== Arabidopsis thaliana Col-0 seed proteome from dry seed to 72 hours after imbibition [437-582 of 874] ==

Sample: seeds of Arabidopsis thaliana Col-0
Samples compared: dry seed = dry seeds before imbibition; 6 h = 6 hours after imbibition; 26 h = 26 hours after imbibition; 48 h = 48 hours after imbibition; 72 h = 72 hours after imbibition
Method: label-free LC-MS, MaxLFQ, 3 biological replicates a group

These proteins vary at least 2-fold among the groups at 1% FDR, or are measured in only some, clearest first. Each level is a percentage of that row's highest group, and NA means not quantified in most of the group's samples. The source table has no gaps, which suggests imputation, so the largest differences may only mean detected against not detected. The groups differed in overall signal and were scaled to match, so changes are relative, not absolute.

Gene,Name,dry seed,6 h,26 h,48 h,72 h
MSJ1.9,2-nitropropane dioxygenase-like protein,100,100,64,36,8
SUMO1,Small ubiquitin-related modifier 1,21,16,15,41,100
At3g03320,At3g03320,76,100,49,27,10
PPC1,Phosphoenolpyruvate carboxylase 1,100,79,68,58,18
AT4G26110,Nucleosome assembly protein 1,17,12,85,100,71
RPN7,26S proteasome non-ATPase regulatory subunit 6 homolog,89,79,100,59,6
DJ1A,Protein DJ-1 homolog A,46,100,25,17,13
At1g62080,UPF0540 protein At1g62080,100,48,28,3,11
At2g15010,Probable thionin-2.3,74,100,74,29,6
UGT72D1,UDP-glycosyltransferase 72D1,92,100,74,14,15
CHC1,Clathrin heavy chain 1,35,60,100,75,10
TWN2,"Valine--tRNA ligase, mitochondrial 1",36,55,100,63,10
MRF3,MA3 DOMAIN-CONTAINING TRANSLATION REGULATORY FACTOR 3,33,100,98,27,12
At2g24580,Probable sarcosine oxidase,100,89,50,26,21
At1g09500,NAD(P)-binding Rossmann-fold superfamily protein,86,100,77,12,17
At5g06060,Tropinone reductase homolog At5g06060,100,91,64,45,27
DHS2,"Phospho-2-dehydro-3-deoxyheptonate aldolase 2, chloroplastic",16,33,15,100,96
ML3,MD-2-related lipid-recognition protein 3,12,19,13,43,100
At1g09620,"Leucine--tRNA ligase, cytoplasmic",95,100,74,34,14
HBP1,At1g17100,100,99,69,32,29
COR47,Dehydrin COR47,12,7,8,35,100
AT2G02390,Glutathione S-transferase Z1,24,100,77,19,11
RPP2D,Large ribosomal subunit protein P2w,19,12,18,78,100
RPL13D,Large ribosomal subunit protein eL13x,11,22,19,84,100
AT4G19410,Pectin acetylesterase 7,70,82,100,34,18
RAD52-2,"DNA repair RAD52-like protein 2, chloroplastic",100,99,52,28,27
ARPN,Basic blue protein,95,100,82,44,28
THRRS,"Threonine--tRNA ligase, mitochondrial 1",100,81,91,72,26
AT5G20250,Probable galactinol--sucrose galactosyltransferase 6,18,24,10,100,7
AAE3,Oxalate--CoA ligase,98,100,74,55,29
At2g30930,Expressed protein,27,21,17,17,100
RPS21C,Small ribosomal subunit protein eS21y,34,31,26,76,100
RBP47A,Polyadenylate-binding protein RBP47A,19,20,14,100,68
RPP2A,Large ribosomal subunit protein P2z,67,100,43,32,20
At5g26710,"Glutamate--tRNA ligase, cytoplasmic",91,71,100,38,7
At4g13360,"3-hydroxyisobutyryl-CoA hydrolase-like protein 3, mitochondrial",100,92,73,42,25
RGGB,RGG repeats nuclear RNA binding protein B,24,12,19,100,98
ADH2,Alcohol dehydrogenase class-3,100,88,49,22,22
SDH1-1,"Succinate dehydrogenase [ubiquinone] flavoprotein subunit 1, mitochondrial",83,99,100,70,24
NSP5,Thiohydroximate-O-sulfate sulfur/sulfate-lyase (nitrile-forming) NSP5,100,78,51,49,19
PER45,Peroxidase 45,9,29,6,8,100
FLR1,Leucine-rich repeat protein FLOR 1,99,100,83,35,30
AT3G01500,"Beta carbonic anhydrase 1, chloroplastic",16,43,17,9,100
AT5G16390,"Biotin carboxyl carrier protein of acetyl-CoA carboxylase 1, chloroplastic",12,11,10,14,100
PGK1,"Phosphoglycerate kinase 1, chloroplastic",85,80,46,39,100
GAMMACA2,"Gamma carbonic anhydrase 2, mitochondrial",30,72,10,100,83
MDB19.5,Alpha/beta-Hydrolases superfamily protein,91,100,84,49,24
RPL35B,Large ribosomal subunit protein uL29y,23,27,10,92,100
ELF5A-3,Eukaryotic translation initiation factor 5A-3,84,100,68,24,14
At5g14910,AT5g14910/F2G14_30,32,27,15,8,100
FOLD2,Bifunctional protein FolD 2,14,6,18,31,100
GDCST,"Aminomethyltransferase, mitochondrial",22,19,30,20,100
ARF2-A,ADP-ribosylation factor 2-A,87,100,87,52,22
SBT1.4,Subtilisin-like protease SBT1.4,100,82,36,23,35
RGP5,Probable UDP-arabinopyranose mutase 5,100,64,74,32,17
NRP2,NAP1-related protein 2,23,13,100,80,71
LYSA2,"Diaminopimelate decarboxylase 2, chloroplastic",22,12,15,100,74
MS1,5-methyltetrahydropteroyltriglutamate--homocysteine methyltransferase 1,40,38,45,100,79
ASPG1,Protein ASPARTIC PROTEASE IN GUARD CELL 1,7,4,100,18,13
RPL6A,Large ribosomal subunit protein eL6z,27,22,44,92,100
At5g07830,Heparanase-like protein 1,100,94,78,42,34
At5g39570,Uncharacterized protein At5g39570,24,29,29,58,100
FKBP15-2,Peptidyl-prolyl cis-trans isomerase FKBP15-2,23,10,23,46,100
HCF136,"Photosystem II stability/assembly factor HCF136, chloroplastic",9,13,14,27,100
CLPR4,"ATP-dependent Clp protease proteolytic subunit-related protein 4, chloroplastic",17,18,85,45,100
RPI3,"Probable ribose-5-phosphate isomerase 3, chloroplastic",84,100,22,22,54
HEMB1,"Delta-aminolevulinic acid dehydratase 1, chloroplastic",16,6,11,12,100
At2g45990,AT2G45990 protein,77,100,65,31,16
DHAR1,"Glutathione S-transferase DHAR1, mitochondrial",92,100,68,49,40
FNRL,F9L1.8 protein,16,15,9,24,100
TENA_E,Bifunctional TENA-E protein,100,87,70,27,14
PGLP1A,"Phosphoglycolate phosphatase 1A, chloroplastic",24,20,27,13,100
PPA1,Soluble inorganic pyrophosphatase 1,32,13,18,11,100
RPS28C,Small ribosomal subunit protein eS28x,27,19,26,62,100
SDH2-3,"Succinate dehydrogenase [ubiquinone] iron-sulfur subunit 3, mitochondrial",50,59,100,17,8
At5g13980,Probable alpha-mannosidase At5g13980,90,100,70,44,35
AT1G70730,"Probable phosphoglucomutase, cytoplasmic 2",100,97,79,46,37
APP1,Aminopeptidase P1,75,67,100,80,18
MFT,Protein MOTHER of FT and TFL1,100,92,47,27,19
LEA14,Probable desiccation-related protein LEA14,100,93,55,11,10
APM1,Aminopeptidase M1,9,8,100,60,8
RPS3AB,Small ribosomal subunit protein eS1y,18,16,100,75,39
VSR1,Vacuolar-sorting receptor 1,100,84,20,15,9
MUR1,"GDP-mannose 4,6 dehydratase 2",8,10,5,70,100
AT3G56240,Copper transport protein CCH,27,18,16,11,100
GSTU16,Glutathione S-transferase U16,100,69,54,9,23
FSD2,"Superoxide dismutase [Fe] 2, chloroplastic",11,12,9,29,100
TGG1,Myrosinase 1,100,87,57,35,60
NTF2,Nuclear transport factor 2,10,35,36,39,100
At3g13930,"Dihydrolipoyllysine-residue acetyltransferase component 2 of pyruvate dehydrogenase complex, mitochondrial",9,25,78,100,98
AT3G49010,60S ribosomal protein L13,48,38,60,86,100
At4g31480,Coatomer subunit beta-1,76,71,100,82,9
GSTF3,Glutathione S-transferase F3,95,100,97,43,26
AT2G33210,"Chaperonin CPN60-like 1, mitochondrial",16,10,68,100,55
AT1G09130,ATP-dependent Clp protease proteolytic subunit,22,14,23,29,100
GDI2,Guanosine nucleotide diphosphate dissociation inhibitor 2,42,10,44,100,80
At2g37660,"Uncharacterized protein At2g37660, chloroplastic",42,39,22,45,100
RPS6,Small ribosomal subunit protein bS6c,10,8,10,25,100
RPS21B,Small ribosomal subunit protein eS21z,14,15,14,91,100
APX3,L-ascorbate peroxidase 3,18,16,14,100,39
SKS5,AT1G76160 protein,100,97,50,34,29
RPL26A,Large ribosomal subunit protein uL24z,43,30,55,83,100
GSDA,Guanosine deaminase,13,12,12,41,100
At3g49470,Nascent polypeptide-associated complex subunit alpha-like protein 2,12,10,31,48,100
At1g07040,"2-oxoadipate dioxygenase/decarboxylase, chloroplastic",99,100,61,37,14
SDH,Sorbitol dehydrogenase,90,100,81,44,32
At3g14220,GDSL esterase/lipase At3g14220,20,12,18,100,71
PAP6,"Plastid-lipid-associated protein 6, chloroplastic",61,100,61,44,30
IPS2,Inositol-3-phosphate synthase isozyme 2,100,79,23,17,9
FBA3,"Fructose-bisphosphate aldolase 3, chloroplastic",100,89,55,40,37
HGO,"Homogentisate 1,2-dioxygenase",100,87,58,19,11
SOT16,Cytosolic sulfotransferase 16,9,14,10,100,68
At1g62640,"Beta-ketoacyl-[acyl-carrier-protein] synthase III, chloroplastic",100,90,66,9,13
EFTS,"Elongation factor Ts, mitochondrial",20,25,68,100,85
BAS1,"2-Cys peroxiredoxin BAS1, chloroplastic",100,89,44,31,52
NDPK3,"Nucleoside diphosphate kinase III, chloroplastic/mitochondrial",40,33,45,78,100
At1g32060,"Phosphoribulokinase, chloroplastic",64,60,35,34,100
AT2G14170,"Methylmalonate-semialdehyde dehydrogenase [acylating], mitochondrial",96,100,68,39,29
At1g07660,Histone H4,16,17,11,100,81
F27H5_130,Palmitoyl-protein thioesterase 1,100,89,82,43,15
HEXO1,Beta-hexosaminidase 1,99,100,76,60,18
CHC2,Clathrin heavy chain 2,56,75,100,41,15
At5g14450,GDSL esterase/lipase At5g14450,22,24,100,80,47
AT5G65430,14-3-3-like protein GF14 kappa,90,100,54,33,33
IIL1,"3-isopropylmalate dehydratase large subunit, chloroplastic",13,29,83,100,50
AT3G52990,Pyruvate kinase,98,100,80,59,20
CYS6,Cysteine proteinase inhibitor 6,98,100,70,48,41
MS2,5-methyltetrahydropteroyltriglutamate--homocysteine methyltransferase 2,12,37,20,88,100
XK2,Xylulose kinase 2,90,100,70,47,18
AT3G02560,40S ribosomal protein S7-2,27,17,26,84,100
PDIL1-1,Protein disulfide isomerase-like 1-1,96,100,57,49,47
MPL12.1,At5g46230,100,90,55,10,25
VTE4,"Tocopherol O-methyltransferase, chloroplastic",16,23,17,100,11
RPS28A,Small ribosomal subunit protein eS28z/eS28y,44,35,42,63,100
RPN8A,26S proteasome non-ATPase regulatory subunit 7 homolog A,60,64,80,100,18
AGT2,"Alanine--glyoxylate aminotransferase 2 homolog 1, mitochondrial",86,100,99,44,22
At3g05900,Neurofilament protein-like protein,50,30,16,15,100
PRXIIE,"Peroxiredoxin-2E, chloroplastic",97,100,51,40,73
F26K9_160,AT3g62730/F26K9_160,100,98,73,10,12
GSTU20,Glutathione S-transferase U20,100,99,70,44,40
At1g03680,"Thioredoxin M1, chloroplastic",33,18,8,25,100
RPL31,Large ribosomal subunit protein bL31c,19,26,18,82,100
At2g21530,At2g21530,29,16,18,24,100
LEC,Lectin-like protein LEC,34,38,20,16,100
GDPDL4,Glycerophosphodiester phosphodiesterase GDPDL4,74,100,74,42,30
PDIL1-2,Protein disulfide isomerase-like 1-2,95,100,64,48,41